**Polar anionic metabolites in portal and cardiac plasma of high-fat-fed C57BL/6J, 129S1 and 129S6 mice**

Portal vein and cardiac plasma were collected from male mice of three inbred strains after 12 weeks on a 60% fat diet. The portal vein carries blood from the intestine to the liver, so differences from cardiac blood point to molecules that the gut adds or the liver removes. C57BL/6J mice are obesity-prone, whereas 129S1 and 129S6 mice are resistant. Metabolites were measured by HILIC chromatography with negative-mode mass spectrometry.

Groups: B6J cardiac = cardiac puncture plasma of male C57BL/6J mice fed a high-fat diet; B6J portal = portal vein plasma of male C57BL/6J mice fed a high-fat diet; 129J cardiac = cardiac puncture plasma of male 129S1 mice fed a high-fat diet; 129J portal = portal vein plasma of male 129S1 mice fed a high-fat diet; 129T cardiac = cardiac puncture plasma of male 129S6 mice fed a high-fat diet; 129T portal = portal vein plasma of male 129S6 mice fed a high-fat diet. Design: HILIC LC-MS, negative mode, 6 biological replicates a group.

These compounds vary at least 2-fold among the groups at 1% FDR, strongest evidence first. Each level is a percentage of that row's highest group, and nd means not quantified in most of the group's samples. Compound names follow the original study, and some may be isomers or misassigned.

Glyceric acid: B6J cardiac = 1, B6J portal = 1, 129J cardiac = 85, 129J portal = 80, 129T cardiac = 100, 129T portal = 100; Indolelactic acid: B6J cardiac = 92, B6J portal = 100, 129J cardiac = 22, 129J portal = 26, 129T cardiac = 27, 129T portal = 26; Pseudouridine: B6J cardiac = 34, B6J portal = 39, 129J cardiac = 73, 129J portal = 79, 129T cardiac = 87, 129T portal = 100; Homovanillic acid: B6J cardiac = 100, B6J portal = 99, 129J cardiac = 30, 129J portal = 43, 129T cardiac = 33, 129T portal = 38; 2-Hydroxyglutaric acid: B6J cardiac = 99, B6J portal = 100, 129J cardiac = 37, 129J portal = 42, 129T cardiac = 48, 129T portal = 48; Cytidine: B6J cardiac = 39, B6J portal = 33, 129J cardiac = 91, 129J portal = 100, 129T cardiac = 88, 129T portal = 80; Quinolinic acid: B6J cardiac = 89, B6J portal = 100, 129J cardiac = 32, 129J portal = 31, 129T cardiac = 32, 129T portal = 36; Adipic acid or Methylglutaric acid: B6J cardiac = 41, B6J portal = 54, 129J cardiac = 95, 129J portal = 100, 129T cardiac = 86, 129T portal = 96; N-Acetylglutamic acid: B6J cardiac = 92, B6J portal = 100, 129J cardiac = 30, 129J portal = 43, 129T cardiac = 31, 129T portal = 31; Sorbitol: B6J cardiac = 39, B6J portal = 38, 129J cardiac = 43, 129J portal = 32, 129T cardiac = 100, 129T portal = 99; Adenine: B6J cardiac = 50, B6J portal = 45, 129J cardiac = 95, 129J portal = 81, 129T cardiac = 100, 129T portal = 97; Sucrose or Lactose or Trehalose: B6J cardiac = 97, B6J portal = 100, 129J cardiac = 55, 129J portal = 44, 129T cardiac = 65, 129T portal = 54; Sebacic acid: B6J cardiac = 44, B6J portal = 50, 129J cardiac = 67, 129J portal = 87, 129T cardiac = 98, 129T portal = 100.

Glyceric acid was barely detected in C57BL/6J plasma from either site but was abundant in both 129 strains, a striking genetic difference. Indolelactic acid, which is largely made by gut bacteria from tryptophan, is higher in C57BL/6J plasma, as are quinolinic acid, homovanillic acid and N-acetylglutamic acid. Sorbitol is elevated only in 129S6 mice.